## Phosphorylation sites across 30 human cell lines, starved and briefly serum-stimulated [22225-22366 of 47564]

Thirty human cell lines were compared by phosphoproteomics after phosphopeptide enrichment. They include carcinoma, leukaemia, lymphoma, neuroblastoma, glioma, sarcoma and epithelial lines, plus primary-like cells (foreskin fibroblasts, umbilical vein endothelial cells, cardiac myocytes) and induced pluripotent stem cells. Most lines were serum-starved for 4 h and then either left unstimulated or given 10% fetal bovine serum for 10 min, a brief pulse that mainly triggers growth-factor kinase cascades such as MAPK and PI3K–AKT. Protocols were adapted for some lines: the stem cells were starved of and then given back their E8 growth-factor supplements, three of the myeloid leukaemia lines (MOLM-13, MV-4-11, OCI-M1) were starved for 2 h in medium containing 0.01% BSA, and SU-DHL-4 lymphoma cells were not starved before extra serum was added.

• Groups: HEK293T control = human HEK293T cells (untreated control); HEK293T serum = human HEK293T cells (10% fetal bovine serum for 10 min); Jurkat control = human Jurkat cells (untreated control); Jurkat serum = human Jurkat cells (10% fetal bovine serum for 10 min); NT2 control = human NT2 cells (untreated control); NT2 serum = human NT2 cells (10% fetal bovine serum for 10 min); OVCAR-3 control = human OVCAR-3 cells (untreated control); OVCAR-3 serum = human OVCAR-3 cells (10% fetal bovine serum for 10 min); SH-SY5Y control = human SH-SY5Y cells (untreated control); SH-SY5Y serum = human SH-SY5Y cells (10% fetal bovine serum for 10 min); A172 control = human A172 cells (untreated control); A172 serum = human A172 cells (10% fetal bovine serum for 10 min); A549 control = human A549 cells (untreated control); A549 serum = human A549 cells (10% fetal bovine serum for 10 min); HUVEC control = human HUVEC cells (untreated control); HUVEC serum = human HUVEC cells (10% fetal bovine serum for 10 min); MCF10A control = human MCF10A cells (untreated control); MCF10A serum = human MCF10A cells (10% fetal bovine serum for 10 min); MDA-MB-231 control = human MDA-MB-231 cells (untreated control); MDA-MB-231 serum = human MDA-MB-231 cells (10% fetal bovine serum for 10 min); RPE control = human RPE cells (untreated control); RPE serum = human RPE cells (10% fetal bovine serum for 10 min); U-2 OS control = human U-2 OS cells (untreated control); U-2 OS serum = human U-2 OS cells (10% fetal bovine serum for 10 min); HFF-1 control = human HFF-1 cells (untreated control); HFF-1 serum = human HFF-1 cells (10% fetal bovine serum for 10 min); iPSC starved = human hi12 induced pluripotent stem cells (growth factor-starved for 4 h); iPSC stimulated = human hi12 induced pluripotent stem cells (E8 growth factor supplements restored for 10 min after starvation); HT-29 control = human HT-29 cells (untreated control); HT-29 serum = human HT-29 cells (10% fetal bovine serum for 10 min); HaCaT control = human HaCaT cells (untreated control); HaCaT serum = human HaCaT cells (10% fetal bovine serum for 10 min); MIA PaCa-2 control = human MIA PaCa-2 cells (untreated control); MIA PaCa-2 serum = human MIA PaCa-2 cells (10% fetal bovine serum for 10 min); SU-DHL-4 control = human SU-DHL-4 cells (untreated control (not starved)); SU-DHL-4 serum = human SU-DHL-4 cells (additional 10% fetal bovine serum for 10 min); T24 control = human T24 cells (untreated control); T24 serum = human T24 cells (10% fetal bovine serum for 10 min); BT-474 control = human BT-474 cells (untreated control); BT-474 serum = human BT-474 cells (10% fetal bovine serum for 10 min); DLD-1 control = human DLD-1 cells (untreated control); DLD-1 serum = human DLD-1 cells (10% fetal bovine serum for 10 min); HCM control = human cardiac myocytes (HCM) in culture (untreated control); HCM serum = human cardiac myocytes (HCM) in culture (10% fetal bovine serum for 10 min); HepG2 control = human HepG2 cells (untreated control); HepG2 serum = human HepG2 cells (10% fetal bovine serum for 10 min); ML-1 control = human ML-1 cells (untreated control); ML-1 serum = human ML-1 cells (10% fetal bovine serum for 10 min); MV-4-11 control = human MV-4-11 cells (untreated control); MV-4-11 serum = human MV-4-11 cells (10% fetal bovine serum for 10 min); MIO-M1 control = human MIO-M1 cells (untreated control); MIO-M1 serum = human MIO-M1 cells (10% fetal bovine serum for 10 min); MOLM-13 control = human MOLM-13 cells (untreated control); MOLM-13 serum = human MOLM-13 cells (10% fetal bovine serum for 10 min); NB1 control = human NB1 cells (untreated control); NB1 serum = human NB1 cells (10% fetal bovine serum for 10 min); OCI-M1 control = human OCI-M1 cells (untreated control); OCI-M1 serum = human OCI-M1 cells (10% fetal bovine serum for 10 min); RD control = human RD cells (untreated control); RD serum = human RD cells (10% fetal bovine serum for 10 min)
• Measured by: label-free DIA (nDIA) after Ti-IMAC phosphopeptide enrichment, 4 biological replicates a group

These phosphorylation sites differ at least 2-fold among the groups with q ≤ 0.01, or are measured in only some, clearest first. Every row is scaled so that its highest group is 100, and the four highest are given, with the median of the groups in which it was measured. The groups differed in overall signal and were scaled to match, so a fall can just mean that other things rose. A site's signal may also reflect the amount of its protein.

| gene | site | accession | levels |
| --- | --- | --- | --- |
| ZZEF1 | S1518 | O43149 | HFF-1 serum (100), HUVEC serum (84), HCM serum (76), HUVEC control (75), median of 60 (32) |
| PAG1 | Y417 | Q9NWQ8 | SU-DHL-4 serum (100), MOLM-13 control (55), SU-DHL-4 control (53), MOLM-13 serum (42), median of 14 (8) |
| RB1CC1 | S647 | Q8TDY2 | SU-DHL-4 control (100), SU-DHL-4 serum (94), MIO-M1 control (50), MIO-M1 serum (48), median of 60 (23) |
| CACNA1H | S1926 | O95180 | ML-1 serum (100), ML-1 control (76), NB1 serum (27), U-2 OS control (21), median of 20 (8) |
| PLPP6 | S63 | Q8IY26 | OVCAR-3 control (100), OVCAR-3 serum (87), SH-SY5Y control (28), OCI-M1 control (22), median of 16 (13) |
| CRACR2A | S26 | Q9BSW2 | Jurkat control (100), Jurkat serum (68), MOLM-13 control (2), BT-474 control (2), median of 14 (1) |
| MORC2 | S696 | Q9Y6X9 | BT-474 serum (100), OCI-M1 serum (93), iPSC stimulated (86), iPSC starved (84), median of 60 (45) |
| ZBED6 | S14 | P86452 | BT-474 control (100), BT-474 serum (88), MCF10A control (52), MCF10A serum (48), median of 28 (18) |
| NACA | T1086 | E9PAV3 | RD serum (100), RD control (95), NB1 serum (12), NB1 control (10), median of 6 (10) |
| AHNAK2 | S457 | Q8IVF2 | MCF10A serum (100), HUVEC serum (55), A172 control (44), HaCaT serum (39), median of 30 (13) |
| CDC40 | S187 | O60508 | SH-SY5Y serum (100), HEK293T serum (59), SU-DHL-4 serum (36), HEK293T control (32), median of 16 (7) |
| MARK1 | S49 | Q9P0L2 | MCF10A serum (100), SH-SY5Y control (88), iPSC stimulated (79), U-2 OS control (77), median of 14 (51) |
| CACNA1H | S2057 | O95180 | ML-1 serum (100), ML-1 control (94), NB1 serum (25), NT2 control (21), median of 16 (13) |
| PABPC1 | Y364 | P11940 | MOLM-13 serum (100), MOLM-13 control (91), MV-4-11 serum (89), MV-4-11 control (81), median of 14 (23) |
| DCLK1 | S726 | O15075 | NB1 serum (100), NB1 control (100), HCM serum (30), HCM control (22), median of 10 (10) |
| NAV2 | S1869 | Q8IVL1 | HepG2 control (100), HepG2 serum (78), MCF10A serum (78), MCF10A control (66), median of 16 (36) |
| WDR75 | S796 | Q8IWA0 | A549 control (100), iPSC starved (100), A549 serum (92), HEK293T serum (90), median of 58 (36) |
| PATL1 | S253 | Q86TB9 | MV-4-11 control (100), MV-4-11 serum (52), NB1 serum (50), MOLM-13 control (48), median of 22 (12) |
| AHNAK | S5464 | Q09666 | HFF-1 serum (100), MIO-M1 serum (90), HaCaT serum (72), HFF-1 control (65), median of 22 (9) |
| IRS2 | S805 | Q9Y4H2 | HT-29 control (100), ML-1 control (71), HT-29 serum (67), OVCAR-3 control (27), median of 12 (13) |
| PHLPP2 | S1182 | Q6ZVD8 | MIO-M1 control (100), A172 control (94), MIO-M1 serum (88), ML-1 control (79), median of 32 (24) |
| MS4A1 | S225 | P11836 | SU-DHL-4 control (100), SU-DHL-4 serum (83), HaCaT control (<1), HaCaT serum (<1) |
| ABCC5 | S64 | O15440 | HaCaT serum (100), HaCaT control (86), ML-1 serum (43), iPSC starved (29), median of 22 (12) |
| PLPP6 | S61 | Q8IY26 | OVCAR-3 control (100), OVCAR-3 serum (87), SH-SY5Y control (28), OCI-M1 control (22), median of 16 (13) |
| MFF | S258 | Q9GZY8 | HCM serum (100), HCM control (94), MCF10A control (58), RD serum (49), median of 32 (24) |
| GATA2 | S220 | P23769 | MOLM-13 control (100), MOLM-13 serum (95), OCI-M1 control (50), HaCaT serum (30), median of 10 (15) |
| CHAMP1 | S476 | Q96JM3 | SU-DHL-4 control (100), SU-DHL-4 serum (95), SH-SY5Y control (72), NT2 control (59), median of 60 (26) |
| MYOF | S1277 | Q9NZM1 | HFF-1 serum (100), HFF-1 control (98), HCM control (49), ML-1 serum (44), median of 20 (11) |
| RIF1 | S1238 | Q5UIP0 | A549 control (100), A549 serum (94), MDA-MB-231 serum (81), OVCAR-3 serum (78), median of 56 (28) |
| TCOF1 | S679 | Q13428 | SU-DHL-4 serum (100), SU-DHL-4 control (98), MIA PaCa-2 control (69), HaCaT control (66), median of 32 (22) |
| ATP2B1 | S1219 | P20020 | RD control (100), RD serum (95), A172 serum (58), A172 control (54), median of 8 (7) |
| MACF1 | S3914 | Q9UPN3 | HUVEC serum (100), HUVEC control (86), MIO-M1 control (57), MCF10A serum (42), median of 20 (26) |
| GSK3B | S9 | P49841 | MIO-M1 serum (100), BT-474 control (97), BT-474 serum (73), MIO-M1 control (58), median of 60 (22) |
| PLEKHM2 | S329 | Q8IWE5 | ML-1 serum (100), ML-1 control (73), OVCAR-3 control (47), T24 serum (46), median of 30 (16) |
| NCL | S460 | P19338 | MOLM-13 control (100), MOLM-13 serum (98), SU-DHL-4 control (32), ML-1 serum (31), median of 18 (18) |
| MAP7D1 | S93 | Q3KQU3 | A172 control (100), A172 serum (98), NT2 control (93), MIO-M1 control (87), median of 58 (37) |
| PXN | S96 | P49023 | HUVEC control (100), HUVEC serum (82), ML-1 serum (62), OVCAR-3 serum (52), median of 36 (22) |
| PPFIBP1 | S567 | Q86W92 | OVCAR-3 control (100), MIO-M1 control (98), OVCAR-3 serum (94), MIO-M1 serum (71), median of 20 (43) |
| WAPL | S1069 | Q7Z5K2 | MV-4-11 serum (100), MOLM-13 control (78), MOLM-13 serum (77), OCI-M1 serum (74), median of 34 (11) |
| WIZ | S1146 | O95785 | NB1 serum (100), MV-4-11 serum (87), MV-4-11 control (68), BT-474 serum (68), median of 60 (18) |
| ESYT1 | S123 | Q9BSJ8 | HCM serum (100), T24 control (91), MIO-M1 serum (77), HCM control (71), median of 36 (17) |
| LRRC59 | T99 | Q96AG4 | HCM control (100), HCM serum (92), MIO-M1 control (36), MIO-M1 serum (31), median of 32 (13) |
| DLG1 | S232 | Q12959 | HaCaT control (100), ML-1 control (97), BT-474 control (92), RPE control (92), median of 32 (36) |
| PNN | T152 | Q9H307 | MOLM-13 serum (100), SU-DHL-4 control (83), MOLM-13 control (76), SU-DHL-4 serum (57), median of 18 (13) |
| RSF1 | S1345 | Q96T23 | OVCAR-3 serum (100), OVCAR-3 control (63), U-2 OS control (18), U-2 OS serum (18), median of 28 (5) |
| RAB7A | Y183 | P51149 | BT-474 control (100), BT-474 serum (70), MCF10A serum (8), OVCAR-3 serum (8), median of 14 (2) |
| PRC1 | T616 | O43663 | T24 control (100), T24 serum (81), MIO-M1 control (50), MIO-M1 serum (47), median of 16 (27) |
| MUC5AC | S4076 | P98088 | HT-29 serum (100), HT-29 control (71), DLD-1 control (3), DLD-1 serum (2), median of 6 (2) |
| HMGB3 | S98 | O15347 | iPSC starved (100), OVCAR-3 serum (95), MOLM-13 control (69), RD control (67), median of 28 (17) |
| PTBP2 | S308 | Q9UKA9 | SU-DHL-4 control (100), SU-DHL-4 serum (80), iPSC stimulated (69), iPSC starved (64), median of 18 (14) |
| EPS15 | S221 | P42566 | MIO-M1 control (100), HCM control (97), SU-DHL-4 control (91), MIO-M1 serum (84), median of 58 (32) |
| TJP1 | S1153 | Q07157 | ML-1 serum (100), ML-1 control (76), OVCAR-3 control (60), OVCAR-3 serum (60), median of 26 (10) |
| DDX54 | S95 | Q8TDD1 | OCI-M1 control (100), OCI-M1 serum (95), iPSC starved (22), MOLM-13 control (11), median of 10 (9) |
| CAND1 | S828 | Q86VP6 | Jurkat control (100), Jurkat serum (85), HEK293T control (85), HEK293T serum (84), median of 52 (31) |
| CCNF | S774 | P41002 | OCI-M1 serum (100), MV-4-11 serum (97), OCI-M1 control (93), MV-4-11 control (84), median of 30 (27) |
| UVRAG | S498 | Q9P2Y5 | HUVEC control (100), SU-DHL-4 serum (84), SU-DHL-4 control (83), HUVEC serum (81), median of 60 (32) |
| PGAM5 | S113 | Q96HS1 | SU-DHL-4 control (100), SU-DHL-4 serum (80), MOLM-13 serum (51), MOLM-13 control (44), median of 20 (7) |
| WRNIP1 | T116 | Q96S55 | MIA PaCa-2 serum (100), MIA PaCa-2 control (67), HepG2 serum (60), MCF10A serum (54), median of 60 (23) |
| ZGRF1 | S864 | Q86YA3 | NB1 control (100), SH-SY5Y serum (84), NB1 serum (81), SH-SY5Y control (77), median of 40 (30) |
| RBBP6 | S516 | Q7Z6E9 | Jurkat serum (100), Jurkat control (98), MV-4-11 serum (96), HEK293T serum (94), median of 58 (47) |
| HIVEP1 | S1884 | P15822 | A172 serum (100), A172 control (83), HEK293T control (60), MIA PaCa-2 control (59), median of 40 (31) |
| DDX27 | T315 | Q96GQ7 | MIA PaCa-2 serum (100), HepG2 control (96), MIA PaCa-2 control (88), DLD-1 serum (62), median of 20 (24) |
| ANKRD35 | S271 | Q8N283 | HCM serum (100), HCM control (94), HUVEC serum (38), HUVEC control (33), median of 16 (5) |
| SENP7 | S46 | Q9BQF6 | MV-4-11 serum (100), NB1 control (91), MV-4-11 control (83), BT-474 serum (83), median of 26 (31) |
| NUP133 | S45 | Q8WUM0 | MCF10A serum (100), MOLM-13 control (74), MOLM-13 serum (71), OCI-M1 serum (70), median of 58 (22) |
| RALGAPB | T363 | Q86X10 | HT-29 serum (100), HT-29 control (89), T24 control (38), OVCAR-3 control (32), median of 20 (7) |
| CHTOP | S40 | Q9Y3Y2 | T24 serum (100), OVCAR-3 serum (93), T24 control (89), OVCAR-3 control (75), median of 60 (30) |
| CDC42BPA | S1654 | Q5VT25 | HFF-1 control (100), HUVEC serum (94), HEK293T control (66), HCM control (44), median of 28 (19) |
| PAG1 | Y387 | Q9NWQ8 | SU-DHL-4 serum (100), MOLM-13 control (24), SU-DHL-4 control (21), MOLM-13 serum (12), median of 12 (<1) |
| LARP4 | S505 | Q71RC2 | OVCAR-3 serum (100), OVCAR-3 control (84), U-2 OS serum (67), HEK293T serum (47), median of 30 (18) |
| SRRM1 | S773 | Q8IYB3 | HUVEC control (100), iPSC starved (77), ML-1 control (75), NT2 serum (67), median of 54 (31) |
| SYTL4 | S488 | Q96C24 | OCI-M1 serum (100), OCI-M1 control (87), HUVEC serum (85), HUVEC control (68), median of 26 (28) |
| CTNNB1 | Y30 | P35222 | HUVEC serum (100), MIO-M1 serum (72), BT-474 control (68), RD serum (50), median of 36 (19) |
| HOXA9 | S161 | P31269 | MOLM-13 control (100), MOLM-13 serum (83), MV-4-11 control (64), MV-4-11 serum (59), median of 16 (14) |
| AHCTF1 | S1841 | Q8WYP5 | U-2 OS serum (100), U-2 OS control (98), SH-SY5Y serum (95), A549 control (94), median of 14 (29) |
| LYST | S2152 | Q99698 | MV-4-11 control (100), MV-4-11 serum (87), MOLM-13 serum (46), MOLM-13 control (43), median of 14 (4) |
| SIPA1L3 | T1699 | O60292 | OVCAR-3 control (100), OVCAR-3 serum (85), BT-474 control (51), BT-474 serum (33), median of 18 (8) |
| RPTOR | S721 | Q8N122 | BT-474 serum (100), BT-474 control (75), HepG2 serum (74), MCF10A serum (62), median of 12 (34) |
| LARP7 | S299 | Q4G0J3 | MIA PaCa-2 serum (100), MIA PaCa-2 control (72), HEK293T control (14), SU-DHL-4 control (12), median of 22 (6) |
| TMEM50A | S2 | O95807 | ML-1 control (100), MOLM-13 serum (92), MV-4-11 serum (85), OCI-M1 serum (80), median of 56 (26) |
| CDK13 | S395 | Q14004 | BT-474 control (100), SH-SY5Y control (63), A172 control (55), HT-29 control (53), median of 38 (24) |
| BAZ2A | S509 | Q9UIF9 | HT-29 serum (100), HT-29 control (100), NT2 control (85), DLD-1 control (80), median of 60 (48) |
| SH3PXD2A | S981 | Q5TCZ1 | HFF-1 serum (100), HFF-1 control (76), MIO-M1 control (39), MIO-M1 serum (22), median of 10 (5) |
| NEK9 | S2 | Q8TD19 | HFF-1 control (100), MOLM-13 control (76), MOLM-13 serum (72), HCM control (69), median of 56 (29) |
| PAXIP1 | S235 | Q6ZW49 | Jurkat serum (100), MV-4-11 serum (84), Jurkat control (83), MV-4-11 control (80), median of 56 (28) |
| ARID1A | S1184 | O14497 | MV-4-11 control (100), MV-4-11 serum (89), RD control (77), RD serum (68), median of 58 (27) |
| PTPRE | Y696 | P23469 | RPE serum (100), RPE control (67), HUVEC serum (51), HUVEC control (29), median of 14 (12) |
| KNL1 | S1675 | Q8NG31 | MIO-M1 serum (100), MDA-MB-231 serum (52), DLD-1 serum (44), HaCaT serum (29), median of 38 (6) |
| ARL6IP6 | T19 | Q8N6S5 | HFF-1 serum (100), RPE serum (95), T24 serum (82), MIO-M1 serum (81), median of 60 (30) |
| BCOR | T604 | Q6W2J9 | Jurkat control (100), MV-4-11 serum (94), Jurkat serum (89), MOLM-13 serum (85), median of 28 (36) |
| RNF214 | S15 | Q8ND24 | HT-29 serum (100), HT-29 control (100), Jurkat control (95), T24 control (89), median of 60 (41) |
| KIAA1671 | S1488 | Q9BY89 | MCF10A serum (100), RPE control (93), RPE serum (91), MCF10A control (77), median of 50 (34) |
| CAMSAP1 | S1080 | Q5T5Y3 | NB1 serum (100), NB1 control (81), RPE serum (80), HFF-1 serum (65), median of 58 (35) |
| PRRT3 | S800 | Q5FWE3 | RPE serum (100), OVCAR-3 serum (74), U-2 OS serum (73), OVCAR-3 control (58), median of 16 (22) |
| IRF2BP1 | S421 | Q8IU81 | HepG2 serum (100), HT-29 control (99), HT-29 serum (95), HepG2 control (90), median of 60 (40) |
| RIPOR2 | S341 | Q9Y4F9 | SU-DHL-4 control (100), HFF-1 control (89), SU-DHL-4 serum (50), RD control (35), median of 16 (2) |
| LIPE | T813 | Q05469 | HT-29 control (100), HT-29 serum (65), SH-SY5Y control (28), SH-SY5Y serum (16), median of 18 (3) |
| MTA1 | S449 | Q13330 | SU-DHL-4 control (100), SU-DHL-4 serum (88), NT2 control (83), SH-SY5Y control (81), median of 60 (36) |
| FRY | S2367 | Q5TBA9 | HFF-1 serum (100), MV-4-11 serum (82), MV-4-11 control (77), HT-29 serum (42), median of 12 (14) |
| ZNF136 | S405 | P52737 | BT-474 control (100), OCI-M1 control (82), OCI-M1 serum (75), BT-474 serum (73), median of 26 (20) |
| COL16A1 | S260 | Q07092 | HFF-1 control (100), HFF-1 serum (88), MCF10A control (<1), HCM control (<1), median of 8 (<1) |
| MFF | T115 | Q9GZY8 | NB1 control (100), NB1 serum (94), HepG2 serum (74), BT-474 serum (67), median of 60 (27) |
| RASGRP2 | S563 | Q7LDG7 | MV-4-11 serum (100), MV-4-11 control (87), MOLM-13 serum (52), MOLM-13 control (51), median of 10 (3) |
| UTF1 | S220 | Q5T230 | iPSC starved (100), iPSC stimulated (88), NT2 control (73), NT2 serum (67), median of 6 (67) |
| PBK | S59 | Q96KB5 | DLD-1 serum (100), DLD-1 control (85), U-2 OS control (80), MIA PaCa-2 serum (77), median of 54 (51) |
| ZMIZ2 | T580 | Q8NF64 | DLD-1 serum (100), MIO-M1 serum (93), HFF-1 serum (66), BT-474 serum (58), median of 28 (18) |
| U2SURP | S67 | O15042 | OCI-M1 control (100), OCI-M1 serum (89), HepG2 serum (87), iPSC stimulated (86), median of 60 (43) |
| TNS1 | S1037 | Q9HBL0 | HFF-1 serum (100), RPE serum (40), HCM serum (28), MIO-M1 serum (20), median of 18 (4) |
| SLK | S348 | Q9H2G2 | MIA PaCa-2 control (100), RD control (19), HaCaT serum (17), HaCaT control (16), median of 16 (5) |
| GNG10 | S6 | P50151 | MIA PaCa-2 serum (100), MIA PaCa-2 control (91), HaCaT control (73), HaCaT serum (73), median of 22 (21) |
| DEPDC1B | S448 | Q8WUY9 | iPSC starved (100), iPSC stimulated (87), DLD-1 control (22), OVCAR-3 control (15), median of 28 (6) |
| GART | T682 | P22102 | DLD-1 control (100), MIA PaCa-2 control (85), MIA PaCa-2 serum (84), HepG2 control (81), median of 60 (32) |
| SYNRG | S919 | Q9UMZ2 | BT-474 control (100), BT-474 serum (92), Jurkat control (89), Jurkat serum (85), median of 60 (29) |
| TOE1 | S5 | Q96GM8 | Jurkat control (100), Jurkat serum (98), DLD-1 control (93), DLD-1 serum (83), median of 60 (49) |
| TSEN34 | S136 | Q9BSV6 | RD control (100), RD serum (97), OVCAR-3 control (91), OVCAR-3 serum (83), median of 46 (28) |
| ECT2 | S370 | Q9H8V3 | BT-474 control (100), BT-474 serum (95), iPSC starved (68), iPSC stimulated (66), median of 20 (31) |
| IL4R | S357 | P24394 | MCF10A control (100), HUVEC control (72), RD control (72), SU-DHL-4 control (69), median of 26 (13) |
| DOCK10 | S1322 | Q96BY6 | RD serum (100), RD control (93), HCM control (75), NB1 control (69), median of 16 (11) |
| ARHGAP31 | S1054 | Q2M1Z3 | HUVEC control (100), HUVEC serum (94), U-2 OS control (43), U-2 OS serum (43), median of 16 (15) |
| KMT2A | T3028 | Q03164 | NB1 serum (100), MIO-M1 serum (97), DLD-1 serum (97), NT2 control (97), median of 60 (46) |
| AKAP13 | S2728 | Q12802 | A549 control (100), A549 serum (82), SU-DHL-4 control (78), HaCaT control (64), median of 60 (31) |
| PPP1R14B | S21 | Q96C90 | HCM serum (100), MDA-MB-231 control (93), MDA-MB-231 serum (92), HUVEC control (89), median of 60 (47) |
| HIVEP1 | S1368 | P15822 | BT-474 control (100), DLD-1 control (82), HUVEC control (77), HUVEC serum (74), median of 44 (18) |
| EIF3A | S1028 | Q14152 | SU-DHL-4 control (100), RD serum (75), A549 serum (68), RD control (62), median of 46 (25) |
| ARID1A | S1320 | O14497 | SH-SY5Y control (100), SH-SY5Y serum (64), DLD-1 control (59), iPSC starved (47), median of 22 (16) |
| RGL3 | S555 | Q3MIN7 | HT-29 control (100), HFF-1 control (80), HT-29 serum (68), BT-474 control (41), median of 16 (8) |
| GOLGA3 | S140 | Q08378 | HUVEC serum (100), ML-1 serum (95), HCM serum (92), BT-474 serum (89), median of 56 (30) |
| EPB41L4A | S614 | Q9HCS5 | OVCAR-3 control (100), OVCAR-3 serum (77), T24 control (29), MCF10A serum (29), median of 10 (22) |
| ATP5ME | S8 | P56385 | MIA PaCa-2 serum (100), MIO-M1 serum (26), MIA PaCa-2 control (25), OVCAR-3 serum (21), median of 36 (8) |
| TRIM28 | S489 | Q13263 | BT-474 serum (100), OCI-M1 serum (92), iPSC stimulated (85), OCI-M1 control (83), median of 60 (26) |
| SMARCAL1 | S112 | Q9NZC9 | SU-DHL-4 control (100), SU-DHL-4 serum (90), MOLM-13 control (66), MOLM-13 serum (56), median of 60 (20) |
| FERMT2 | Y179 | Q96AC1 | iPSC stimulated (100), T24 serum (90), U-2 OS serum (67), A172 serum (52), median of 30 (6) |
| DDX18 | S627 | Q9NVP1 | MV-4-11 control (100), OCI-M1 control (92), SU-DHL-4 control (85), OCI-M1 serum (84), median of 26 (36) |
| CAMSAP3 | S373 | Q9P1Y5 | HT-29 control (100), BT-474 control (82), HT-29 serum (75), HepG2 control (49), median of 20 (11) |
| ZBTB21 | S714 | Q9ULJ3 | MIA PaCa-2 serum (100), MIA PaCa-2 control (92), T24 serum (63), Jurkat control (50), median of 60 (29) |
| EMD | S49 | P50402 | HFF-1 serum (100), MCF10A control (100), MCF10A serum (84), HCM serum (78), median of 60 (23) |
| NSD1 | S135 | Q96L73 | iPSC starved (100), iPSC stimulated (94), NT2 control (49), HEK293T control (42), median of 22 (10) |
| CDK12 | S293 | Q9NYV4 | BT-474 control (100), HEK293T control (98), BT-474 serum (88), HEK293T serum (81), median of 56 (32) |
| GON7 | S20 | Q9BXV9 | SU-DHL-4 serum (100), SU-DHL-4 control (96), MDA-MB-231 serum (23), MDA-MB-231 control (22), median of 36 (10) |
| ARHGEF17 | S387 | Q96PE2 | HFF-1 control (100), OVCAR-3 control (68), BT-474 serum (67), A172 serum (64), median of 14 (29) |
| DNAAF2 | S461 | Q9NVR5 | OVCAR-3 control (100), OVCAR-3 serum (89), BT-474 control (58), NT2 control (47), median of 54 (22) |
| PCM1 | S861 | Q15154 | MV-4-11 serum (100), SU-DHL-4 control (96), MV-4-11 control (89), OCI-M1 control (87), median of 60 (35) |